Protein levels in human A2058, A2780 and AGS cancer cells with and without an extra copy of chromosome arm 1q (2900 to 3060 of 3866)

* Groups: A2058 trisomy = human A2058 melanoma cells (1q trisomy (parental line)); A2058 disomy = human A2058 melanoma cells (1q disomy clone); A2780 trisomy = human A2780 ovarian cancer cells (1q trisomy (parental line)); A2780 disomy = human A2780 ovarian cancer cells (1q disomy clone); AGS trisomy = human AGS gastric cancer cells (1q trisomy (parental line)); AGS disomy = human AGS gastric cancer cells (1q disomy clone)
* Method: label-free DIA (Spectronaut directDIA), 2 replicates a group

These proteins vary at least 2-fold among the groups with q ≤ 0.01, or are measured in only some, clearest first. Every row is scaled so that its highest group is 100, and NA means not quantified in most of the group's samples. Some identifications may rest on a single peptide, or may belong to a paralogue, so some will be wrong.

* CCDC102A | A2058 trisomy = 39, A2058 disomy = 41, A2780 trisomy = 95, A2780 disomy = 100, AGS trisomy = 43, AGS disomy = 42
* ABCB8 | A2058 trisomy = 100, A2058 disomy = 94, A2780 trisomy = 37, A2780 disomy = 39, AGS trisomy = 78, AGS disomy = 89
* CERT1 | A2058 trisomy = 79, A2058 disomy = 58, A2780 trisomy = 47, A2780 disomy = 55, AGS trisomy = 100, AGS disomy = 84
* UQCR11 | A2058 trisomy = 77, A2058 disomy = 69, A2780 trisomy = 100, A2780 disomy = 93, AGS trisomy = 36, AGS disomy = 37
* C1QBP | A2058 trisomy = 100, A2058 disomy = 93, A2780 trisomy = 59, A2780 disomy = 67, AGS trisomy = 43, AGS disomy = 44
* CIAO2A | A2058 trisomy = 83, A2058 disomy = 100, A2780 trisomy = 58, A2780 disomy = 59, AGS trisomy = 46, AGS disomy = 49
* LEMD2 | A2058 trisomy = 59, A2058 disomy = 100, A2780 trisomy = 38, A2780 disomy = 24, AGS trisomy = 55, AGS disomy = 66
* CSNK1G1 | A2058 trisomy = 72, A2058 disomy = 100, A2780 trisomy = 28, A2780 disomy = 39, AGS trisomy = 72, AGS disomy = 77
* PIK3R4 | A2058 trisomy = 100, A2058 disomy = 99, A2780 trisomy = 82, A2780 disomy = 97, AGS trisomy = 53, AGS disomy = 48
* SLC20A2 | A2058 trisomy = 42, A2058 disomy = 56, A2780 trisomy = 71, A2780 disomy = 80, AGS trisomy = 92, AGS disomy = 100
* AK2 | A2058 trisomy = 100, A2058 disomy = 89, A2780 trisomy = 78, A2780 disomy = 92, AGS trisomy = 46, AGS disomy = 51
* POU2F1 | A2058 trisomy = 53, A2058 disomy = 45, A2780 trisomy = 100, A2780 disomy = 71, AGS trisomy = 73, AGS disomy = 66
* PPM1D | A2058 trisomy = 39, A2058 disomy = 25, A2780 trisomy = 100, A2780 disomy = 66, AGS trisomy = 48, AGS disomy = 47
* WDR35 | A2058 trisomy = 35, A2058 disomy = 38, A2780 trisomy = 96, A2780 disomy = 100, AGS trisomy = NA, AGS disomy = NA
* RER1 | A2058 trisomy = 77, A2058 disomy = 100, A2780 trisomy = 46, A2780 disomy = 54, AGS trisomy = 58, AGS disomy = 76
* LCLAT1 | A2058 trisomy = 41, A2058 disomy = 63, A2780 trisomy = 65, A2780 disomy = 62, AGS trisomy = 90, AGS disomy = 100
* VEZT | A2058 trisomy = 35, A2058 disomy = 44, A2780 trisomy = 70, A2780 disomy = 66, AGS trisomy = 86, AGS disomy = 100
* COX7C | A2058 trisomy = 91, A2058 disomy = 100, A2780 trisomy = 41, A2780 disomy = 43, AGS trisomy = 58, AGS disomy = 56
* NUS1 | A2058 trisomy = 48, A2058 disomy = 100, A2780 trisomy = 95, A2780 disomy = 78, AGS trisomy = 36, AGS disomy = 58
* TTC1 | A2058 trisomy = 94, A2058 disomy = 100, A2780 trisomy = 48, A2780 disomy = 58, AGS trisomy = 72, AGS disomy = 96
* NFKB2 | A2058 trisomy = 72, A2058 disomy = 100, A2780 trisomy = 50, A2780 disomy = 55, AGS trisomy = 56, AGS disomy = 64
* BCR | A2058 trisomy = 46, A2058 disomy = 46, A2780 trisomy = 74, A2780 disomy = 75, AGS trisomy = 100, AGS disomy = 95
* PPP1R9A | A2058 trisomy = 100, A2058 disomy = 85, A2780 trisomy = 30, A2780 disomy = 39, AGS trisomy = NA, AGS disomy = NA
* TTC19 | A2058 trisomy = 61, A2058 disomy = 45, A2780 trisomy = 87, A2780 disomy = 100, AGS trisomy = 63, AGS disomy = 53
* GLI2 | A2058 trisomy = 36, A2058 disomy = 43, A2780 trisomy = 100, A2780 disomy = 78, AGS trisomy = 40, AGS disomy = 37
* EDNRB | A2058 trisomy = 100, A2058 disomy = 27, A2780 trisomy = NA, A2780 disomy = NA, AGS trisomy = NA, AGS disomy = NA
* OPLAH | A2058 trisomy = 40, A2058 disomy = 43, A2780 trisomy = 39, A2780 disomy = 40, AGS trisomy = 100, AGS disomy = 62
* NOMO2 | A2058 trisomy = 45, A2058 disomy = 55, A2780 trisomy = 56, A2780 disomy = 53, AGS trisomy = 81, AGS disomy = 100
* SCFD1 | A2058 trisomy = 47, A2058 disomy = 57, A2780 trisomy = 53, A2780 disomy = 57, AGS trisomy = 92, AGS disomy = 100
* CTNNAL1 | A2058 trisomy = 100, A2058 disomy = 58, A2780 trisomy = 99, A2780 disomy = 72, AGS trisomy = 71, AGS disomy = 44
* TAF15 | A2058 trisomy = 53, A2058 disomy = 41, A2780 trisomy = 100, A2780 disomy = 75, AGS trisomy = 83, AGS disomy = 73
* CTTNBP2NL | A2058 trisomy = 59, A2058 disomy = 62, A2780 trisomy = 45, A2780 disomy = 53, AGS trisomy = 100, AGS disomy = 94
* LNPEP | A2058 trisomy = 63, A2058 disomy = 100, A2780 trisomy = 53, A2780 disomy = 49, AGS trisomy = 63, AGS disomy = 65
* BCL2L12 | A2058 trisomy = 49, A2058 disomy = 42, A2780 trisomy = 95, A2780 disomy = 100, AGS trisomy = 66, AGS disomy = 68
* STEEP1 | A2058 trisomy = 44, A2058 disomy = 47, A2780 trisomy = 66, A2780 disomy = 91, AGS trisomy = 92, AGS disomy = 100
* PLD6 | A2058 trisomy = 42, A2058 disomy = 32, A2780 trisomy = 32, A2780 disomy = 39, AGS trisomy = 70, AGS disomy = 100
* SDE2 | A2058 trisomy = 76, A2058 disomy = 64, A2780 trisomy = 100, A2780 disomy = 67, AGS trisomy = 57, AGS disomy = 41
* DERL2 | A2058 trisomy = 70, A2058 disomy = 100, A2780 trisomy = 67, A2780 disomy = 44, AGS trisomy = 26, AGS disomy = 30
* FARS2 | A2058 trisomy = 100, A2058 disomy = 94, A2780 trisomy = 48, A2780 disomy = 44, AGS trisomy = 86, AGS disomy = 67
* LRBA | A2058 trisomy = 54, A2058 disomy = 47, A2780 trisomy = 64, A2780 disomy = 61, AGS trisomy = 100, AGS disomy = 85
* FAIM | A2058 trisomy = 25, A2058 disomy = 28, A2780 trisomy = 47, A2780 disomy = 78, AGS trisomy = 90, AGS disomy = 100
* TCEAL6/TCEAL3 | A2058 trisomy = 100, A2058 disomy = 91, A2780 trisomy = 45, A2780 disomy = 55, AGS trisomy = 45, AGS disomy = 43
* MRPS22 | A2058 trisomy = 97, A2058 disomy = 100, A2780 trisomy = 92, A2780 disomy = 96, AGS trisomy = 48, AGS disomy = 56
* RCN2 | A2058 trisomy = 62, A2058 disomy = 41, A2780 trisomy = 83, A2780 disomy = 100, AGS trisomy = 55, AGS disomy = 52
* BMS1 | A2058 trisomy = 54, A2058 disomy = 58, A2780 trisomy = 94, A2780 disomy = 100, AGS trisomy = 44, AGS disomy = 43
* HYOU1 | A2058 trisomy = 51, A2058 disomy = 49, A2780 trisomy = 50, A2780 disomy = 51, AGS trisomy = 100, AGS disomy = 72
* TICRR | A2058 trisomy = 52, A2058 disomy = 53, A2780 trisomy = 77, A2780 disomy = 100, AGS trisomy = 37, AGS disomy = 30
* STX17 | A2058 trisomy = 48, A2058 disomy = 40, A2780 trisomy = 59, A2780 disomy = 69, AGS trisomy = 100, AGS disomy = 99
* AUH | A2058 trisomy = 100, A2058 disomy = 87, A2780 trisomy = 37, A2780 disomy = 29, AGS trisomy = 72, AGS disomy = 73
* DYNC1I2 | A2058 trisomy = 68, A2058 disomy = 68, A2780 trisomy = 48, A2780 disomy = 55, AGS trisomy = 100, AGS disomy = 99
* MKNK1 | A2058 trisomy = 85, A2058 disomy = 100, A2780 trisomy = 34, A2780 disomy = 37, AGS trisomy = 42, AGS disomy = 57
* XPNPEP3 | A2058 trisomy = 90, A2058 disomy = 100, A2780 trisomy = 87, A2780 disomy = 100, AGS trisomy = 48, AGS disomy = 48
* CCDC126 | A2058 trisomy = 78, A2058 disomy = 89, A2780 trisomy = 42, A2780 disomy = 37, AGS trisomy = 88, AGS disomy = 100
* CMSS1 | A2058 trisomy = 62, A2058 disomy = 66, A2780 trisomy = 100, A2780 disomy = 82, AGS trisomy = 42, AGS disomy = 46
* MEN1 | A2058 trisomy = 56, A2058 disomy = 49, A2780 trisomy = 100, A2780 disomy = 69, AGS trisomy = 60, AGS disomy = 48
* RRN3 | A2058 trisomy = 52, A2058 disomy = 47, A2780 trisomy = 69, A2780 disomy = 70, AGS trisomy = 88, AGS disomy = 100
* TPGS1 | A2058 trisomy = 60, A2058 disomy = 64, A2780 trisomy = 100, A2780 disomy = 89, AGS trisomy = 31, AGS disomy = 22
* OGFOD3 | A2058 trisomy = 32, A2058 disomy = 43, A2780 trisomy = 100, A2780 disomy = 97, AGS trisomy = 59, AGS disomy = 68
* FRK | A2058 trisomy = NA, A2058 disomy = NA, A2780 trisomy = NA, A2780 disomy = NA, AGS trisomy = 100, AGS disomy = 26
* MCM7 | A2058 trisomy = 67, A2058 disomy = 61, A2780 trisomy = 100, A2780 disomy = 95, AGS trisomy = 51, AGS disomy = 50
* BCAP29 | A2058 trisomy = 100, A2058 disomy = 89, A2780 trisomy = 31, A2780 disomy = 40, AGS trisomy = 48, AGS disomy = 64
* NOPCHAP1 | A2058 trisomy = 38, A2058 disomy = 42, A2780 trisomy = 87, A2780 disomy = 100, AGS trisomy = 83, AGS disomy = 93
* SYNPO2 | A2058 trisomy = 57, A2058 disomy = 74, A2780 trisomy = 37, A2780 disomy = 100, AGS trisomy = 32, AGS disomy = 29
* TUBA1A | A2058 trisomy = 75, A2058 disomy = 86, A2780 trisomy = 39, A2780 disomy = 47, AGS trisomy = 87, AGS disomy = 100
* NDRG1 | A2058 trisomy = 22, A2058 disomy = 100, A2780 trisomy = NA, A2780 disomy = NA, AGS trisomy = 25, AGS disomy = 36
* CHPF | A2058 trisomy = 50, A2058 disomy = 46, A2780 trisomy = 87, A2780 disomy = 81, AGS trisomy = 70, AGS disomy = 100
* NDC80 | A2058 trisomy = 48, A2058 disomy = 46, A2780 trisomy = 78, A2780 disomy = 60, AGS trisomy = 100, AGS disomy = 73
* MROH1 | A2058 trisomy = 59, A2058 disomy = 91, A2780 trisomy = 36, A2780 disomy = 49, AGS trisomy = 100, AGS disomy = 85
* TRIM32 | A2058 trisomy = 98, A2058 disomy = 100, A2780 trisomy = 48, A2780 disomy = 50, AGS trisomy = 66, AGS disomy = 54
* RPA1 | A2058 trisomy = 71, A2058 disomy = 60, A2780 trisomy = 100, A2780 disomy = 95, AGS trisomy = 50, AGS disomy = 57
* MTO1 | A2058 trisomy = 68, A2058 disomy = 50, A2780 trisomy = 96, A2780 disomy = 100, AGS trisomy = 47, AGS disomy = 50
* AMACR | A2058 trisomy = 100, A2058 disomy = 48, A2780 trisomy = 34, A2780 disomy = 35, AGS trisomy = 41, AGS disomy = 40
* MIA2 | A2058 trisomy = 35, A2058 disomy = 56, A2780 trisomy = 67, A2780 disomy = 48, AGS trisomy = 100, AGS disomy = 78
* DBNL | A2058 trisomy = 100, A2058 disomy = 100, A2780 trisomy = 46, A2780 disomy = 56, AGS trisomy = 75, AGS disomy = 84
* NR3C1 | A2058 trisomy = 48, A2058 disomy = 100, A2780 trisomy = 42, A2780 disomy = 50, AGS trisomy = 33, AGS disomy = 34
* PCM1 | A2058 trisomy = 62, A2058 disomy = 58, A2780 trisomy = 100, A2780 disomy = 85, AGS trisomy = 57, AGS disomy = 49
* TIMM17B | A2058 trisomy = 59, A2058 disomy = 65, A2780 trisomy = 100, A2780 disomy = 97, AGS trisomy = 41, AGS disomy = 42
* SLC19A1 | A2058 trisomy = 91, A2058 disomy = 100, A2780 trisomy = 57, A2780 disomy = 47, AGS trisomy = 45, AGS disomy = 34
* SIL1 | A2058 trisomy = 47, A2058 disomy = 44, A2780 trisomy = 51, A2780 disomy = 59, AGS trisomy = 96, AGS disomy = 100
* CDC26 | A2058 trisomy = 75, A2058 disomy = 100, A2780 trisomy = 52, A2780 disomy = 43, AGS trisomy = 45, AGS disomy = 52
* GPR107 | A2058 trisomy = 50, A2058 disomy = 61, A2780 trisomy = 37, A2780 disomy = 43, AGS trisomy = 100, AGS disomy = 83
* NPTX1 | A2058 trisomy = NA, A2058 disomy = NA, A2780 trisomy = 22, A2780 disomy = 100, AGS trisomy = NA, AGS disomy = NA
* DLAT | A2058 trisomy = 84, A2058 disomy = 73, A2780 trisomy = 100, A2780 disomy = 99, AGS trisomy = 47, AGS disomy = 54
* XPO6 | A2058 trisomy = 82, A2058 disomy = 79, A2780 trisomy = 89, A2780 disomy = 100, AGS trisomy = 46, AGS disomy = 53
* ALDH9A1 | A2058 trisomy = 92, A2058 disomy = 48, A2780 trisomy = 79, A2780 disomy = 66, AGS trisomy = 100, AGS disomy = 68
* LYPLAL1 | A2058 trisomy = 40, A2058 disomy = 28, A2780 trisomy = NA, A2780 disomy = 66, AGS trisomy = 100, AGS disomy = 82
* SETX | A2058 trisomy = 42, A2058 disomy = 36, A2780 trisomy = 100, A2780 disomy = 81, AGS trisomy = 61, AGS disomy = 62
* ZWINT | A2058 trisomy = 47, A2058 disomy = 39, A2780 trisomy = 100, A2780 disomy = 86, AGS trisomy = 66, AGS disomy = 45
* SLC52A2 | A2058 trisomy = 79, A2058 disomy = 100, A2780 trisomy = 34, A2780 disomy = 43, AGS trisomy = 40, AGS disomy = 32
* PRELID1 | A2058 trisomy = 45, A2058 disomy = 45, A2780 trisomy = 90, A2780 disomy = 100, AGS trisomy = 32, AGS disomy = 38
* ACTR2 | A2058 trisomy = 78, A2058 disomy = 85, A2780 trisomy = 45, A2780 disomy = 59, AGS trisomy = 97, AGS disomy = 100
* ATP2A3 | A2058 trisomy = 65, A2058 disomy = 100, A2780 trisomy = 39, A2780 disomy = 38, AGS trisomy = 62, AGS disomy = 68
* DGAT1 | A2058 trisomy = 100, A2058 disomy = 90, A2780 trisomy = 39, A2780 disomy = 25, AGS trisomy = 57, AGS disomy = 55
* ARPC4 | A2058 trisomy = 73, A2058 disomy = 82, A2780 trisomy = 45, A2780 disomy = 55, AGS trisomy = 100, AGS disomy = 95
* DCAKD | A2058 trisomy = 43, A2058 disomy = 57, A2780 trisomy = 100, A2780 disomy = 92, AGS trisomy = 30, AGS disomy = 48
* SMURF2 | A2058 trisomy = 45, A2058 disomy = 100, A2780 trisomy = 51, A2780 disomy = 63, AGS trisomy = 27, AGS disomy = 50
* SLC25A20 | A2058 trisomy = 72, A2058 disomy = 72, A2780 trisomy = 39, A2780 disomy = 37, AGS trisomy = 68, AGS disomy = 100
* FBXO22 | A2058 trisomy = 50, A2058 disomy = 47, A2780 trisomy = 100, A2780 disomy = 94, AGS trisomy = 62, AGS disomy = 69
* ZDHHC17 | A2058 trisomy = 68, A2058 disomy = 100, A2780 trisomy = 60, A2780 disomy = 69, AGS trisomy = 42, AGS disomy = 33
* PHYH | A2058 trisomy = 35, A2058 disomy = 41, A2780 trisomy = 84, A2780 disomy = 100, AGS trisomy = 59, AGS disomy = 70
* ADK | A2058 trisomy = 46, A2058 disomy = 58, A2780 trisomy = 44, A2780 disomy = 52, AGS trisomy = 77, AGS disomy = 100
* AP4S1 | A2058 trisomy = 47, A2058 disomy = 47, A2780 trisomy = 100, A2780 disomy = 93, AGS trisomy = 99, AGS disomy = 85
* NDUFC1 | A2058 trisomy = 61, A2058 disomy = 42, A2780 trisomy = 100, A2780 disomy = 94, AGS trisomy = 60, AGS disomy = 51
* HOMER3 | A2058 trisomy = 87, A2058 disomy = 100, A2780 trisomy = 37, A2780 disomy = 48, AGS trisomy = 38, AGS disomy = 43
* C11orf68 | A2058 trisomy = 70, A2058 disomy = 100, A2780 trisomy = 72, A2780 disomy = 78, AGS trisomy = 49, AGS disomy = 48
* NUBP2 | A2058 trisomy = 90, A2058 disomy = 100, A2780 trisomy = 43, A2780 disomy = 51, AGS trisomy = 73, AGS disomy = 79
* RAI1 | A2058 trisomy = 100, A2058 disomy = 82, A2780 trisomy = 62, A2780 disomy = 46, AGS trisomy = 48, AGS disomy = 43
* ELF1 | A2058 trisomy = 73, A2058 disomy = 69, A2780 trisomy = 54, A2780 disomy = 40, AGS trisomy = 90, AGS disomy = 100
* SECISBP2 | A2058 trisomy = 32, A2058 disomy = 49, A2780 trisomy = 100, A2780 disomy = 83, AGS trisomy = 54, AGS disomy = 47
* DHPS | A2058 trisomy = 83, A2058 disomy = 100, A2780 trisomy = 83, A2780 disomy = 95, AGS trisomy = 52, AGS disomy = 38
* MMAA | A2058 trisomy = 74, A2058 disomy = 100, A2780 trisomy = 43, A2780 disomy = 29, AGS trisomy = 53, AGS disomy = 41
* FTSJ3 | A2058 trisomy = 86, A2058 disomy = 90, A2780 trisomy = 88, A2780 disomy = 100, AGS trisomy = 51, AGS disomy = 47
* TAF1C | A2058 trisomy = 100, A2058 disomy = 68, A2780 trisomy = 63, A2780 disomy = 59, AGS trisomy = 44, AGS disomy = 37
* OTUD7B | A2058 trisomy = 100, A2058 disomy = 55, A2780 trisomy = 68, A2780 disomy = 46, AGS trisomy = 57, AGS disomy = 44
* NOL4L | A2058 trisomy = 84, A2058 disomy = 100, A2780 trisomy = 42, A2780 disomy = 37, AGS trisomy = 36, AGS disomy = 41
* PPIL2 | A2058 trisomy = 53, A2058 disomy = 46, A2780 trisomy = 60, A2780 disomy = 59, AGS trisomy = 100, AGS disomy = 98
* SIRT3 | A2058 trisomy = 67, A2058 disomy = 49, A2780 trisomy = 100, A2780 disomy = 73, AGS trisomy = 47, AGS disomy = 57
* ARF6 | A2058 trisomy = 75, A2058 disomy = 83, A2780 trisomy = 41, A2780 disomy = 49, AGS trisomy = 85, AGS disomy = 100
* SLC27A4 | A2058 trisomy = 41, A2058 disomy = 40, A2780 trisomy = 41, A2780 disomy = 32, AGS trisomy = 85, AGS disomy = 100
* CCDC97 | A2058 trisomy = 48, A2058 disomy = 42, A2780 trisomy = 63, A2780 disomy = 53, AGS trisomy = 100, AGS disomy = 84
* NKAP | A2058 trisomy = 52, A2058 disomy = 45, A2780 trisomy = 75, A2780 disomy = 79, AGS trisomy = 100, AGS disomy = 90
* MTHFSD | A2058 trisomy = 100, A2058 disomy = 95, A2780 trisomy = 49, A2780 disomy = 33, AGS trisomy = 98, AGS disomy = 88
* LENG8 | A2058 trisomy = 52, A2058 disomy = 45, A2780 trisomy = 100, A2780 disomy = 95, AGS trisomy = 53, AGS disomy = 51
* ANO10 | A2058 trisomy = 38, A2058 disomy = 68, A2780 trisomy = 35, A2780 disomy = 32, AGS trisomy = 78, AGS disomy = 100
* RTCA | A2058 trisomy = 55, A2058 disomy = 58, A2780 trisomy = 44, A2780 disomy = 55, AGS trisomy = 88, AGS disomy = 100
* FAM234B | A2058 trisomy = 43, A2058 disomy = 61, A2780 trisomy = 86, A2780 disomy = 100, AGS trisomy = 28, AGS disomy = 33
* NDFIP2 | A2058 trisomy = 67, A2058 disomy = 100, A2780 trisomy = 42, A2780 disomy = 49, AGS trisomy = 31, AGS disomy = 48
* AAMP | A2058 trisomy = 50, A2058 disomy = 53, A2780 trisomy = 76, A2780 disomy = 100, AGS trisomy = 73, AGS disomy = 79
* PEX6 | A2058 trisomy = 100, A2058 disomy = 95, A2780 trisomy = 43, A2780 disomy = 48, AGS trisomy = 72, AGS disomy = 73
* MYDGF | A2058 trisomy = 79, A2058 disomy = 84, A2780 trisomy = 40, A2780 disomy = 48, AGS trisomy = 96, AGS disomy = 100
* SELENOS | A2058 trisomy = 82, A2058 disomy = 100, A2780 trisomy = 35, A2780 disomy = 35, AGS trisomy = 64, AGS disomy = 84
* ATG7 | A2058 trisomy = 59, A2058 disomy = 100, A2780 trisomy = 48, A2780 disomy = 54, AGS trisomy = 61, AGS disomy = 53
* TMUB2 | A2058 trisomy = 68, A2058 disomy = 100, A2780 trisomy = 34, A2780 disomy = 32, AGS trisomy = 32, AGS disomy = 43
* ARHGAP11A | A2058 trisomy = 39, A2058 disomy = 33, A2780 trisomy = 100, A2780 disomy = 56, AGS trisomy = 32, AGS disomy = 28
* LARP1B | A2058 trisomy = 39, A2058 disomy = 24, A2780 trisomy = 96, A2780 disomy = 100, AGS trisomy = 25, AGS disomy = 35
* SEC22A | A2058 trisomy = 66, A2058 disomy = 92, A2780 trisomy = 38, A2780 disomy = 44, AGS trisomy = 81, AGS disomy = 100
* F8A1 | A2058 trisomy = 50, A2058 disomy = 42, A2780 trisomy = 59, A2780 disomy = 58, AGS trisomy = 100, AGS disomy = 87
* SYPL1 | A2058 trisomy = 83, A2058 disomy = 86, A2780 trisomy = 42, A2780 disomy = 44, AGS trisomy = 100, AGS disomy = 93
* NEDD8 | A2058 trisomy = 47, A2058 disomy = 74, A2780 trisomy = 30, A2780 disomy = 45, AGS trisomy = 100, AGS disomy = 97
* PIAS4 | A2058 trisomy = 42, A2058 disomy = 40, A2780 trisomy = 100, A2780 disomy = 78, AGS trisomy = 51, AGS disomy = 40
* CNNM3 | A2058 trisomy = 87, A2058 disomy = 66, A2780 trisomy = 50, A2780 disomy = 34, AGS trisomy = 81, AGS disomy = 100
* ECH1 | A2058 trisomy = 43, A2058 disomy = 47, A2780 trisomy = 62, A2780 disomy = 64, AGS trisomy = 100, AGS disomy = 90
* TST | A2058 trisomy = 100, A2058 disomy = 87, A2780 trisomy = 37, A2780 disomy = 46, AGS trisomy = 82, AGS disomy = 91
* DDX51 | A2058 trisomy = 50, A2058 disomy = 50, A2780 trisomy = 100, A2780 disomy = 90, AGS trisomy = 57, AGS disomy = 58
* LETMD1 | A2058 trisomy = 86, A2058 disomy = 100, A2780 trisomy = 28, A2780 disomy = 23, AGS trisomy = 25, AGS disomy = 44
* ACADSB | A2058 trisomy = 85, A2058 disomy = 49, A2780 trisomy = 57, A2780 disomy = 73, AGS trisomy = 100, AGS disomy = 95
* RICTOR | A2058 trisomy = 93, A2058 disomy = 95, A2780 trisomy = 41, A2780 disomy = 54, AGS trisomy = 100, AGS disomy = 80
* ORC5 | A2058 trisomy = 47, A2058 disomy = 51, A2780 trisomy = 100, A2780 disomy = 95, AGS trisomy = 57, AGS disomy = 63
* KIFAP3 | A2058 trisomy = 77, A2058 disomy = 79, A2780 trisomy = 51, A2780 disomy = 42, AGS trisomy = 100, AGS disomy = 87
* TSPYL2 | A2058 trisomy = 83, A2058 disomy = 74, A2780 trisomy = 91, A2780 disomy = 100, AGS trisomy = 49, AGS disomy = 25
* ITPA | A2058 trisomy = 88, A2058 disomy = 100, A2780 trisomy = 52, A2780 disomy = 43, AGS trisomy = 83, AGS disomy = 87
* PLIN2 | A2058 trisomy = 43, A2058 disomy = 95, A2780 trisomy = 100, A2780 disomy = 83, AGS trisomy = NA, AGS disomy = NA
* C1orf174 | A2058 trisomy = 60, A2058 disomy = 56, A2780 trisomy = 100, A2780 disomy = 70, AGS trisomy = 50, AGS disomy = 46
* DYNLT1 | A2058 trisomy = 49, A2058 disomy = 81, A2780 trisomy = 44, A2780 disomy = 59, AGS trisomy = 100, AGS disomy = 94
* TPCN1 | A2058 trisomy = 24, A2058 disomy = 100, A2780 trisomy = NA, A2780 disomy = NA, AGS trisomy = NA, AGS disomy = NA
* TMED8 | A2058 trisomy = 100, A2058 disomy = 73, A2780 trisomy = 63, A2780 disomy = 60, AGS trisomy = 50, AGS disomy = 50
* SLC44A1 | A2058 trisomy = 100, A2058 disomy = 70, A2780 trisomy = 71, A2780 disomy = 81, AGS trisomy = 32, AGS disomy = 38
* CARHSP1 | A2058 trisomy = 56, A2058 disomy = 72, A2780 trisomy = 23, A2780 disomy = 38, AGS trisomy = 90, AGS disomy = 100
* RRM2 | A2058 trisomy = 50, A2058 disomy = 75, A2780 trisomy = 100, A2780 disomy = 89, AGS trisomy = 87, AGS disomy = 67
* CEP43 | A2058 trisomy = 51, A2058 disomy = 52, A2780 trisomy = 54, A2780 disomy = 45, AGS trisomy = 100, AGS disomy = 83
* ABI1 | A2058 trisomy = 65, A2058 disomy = 67, A2780 trisomy = 40, A2780 disomy = 44, AGS trisomy = 98, AGS disomy = 100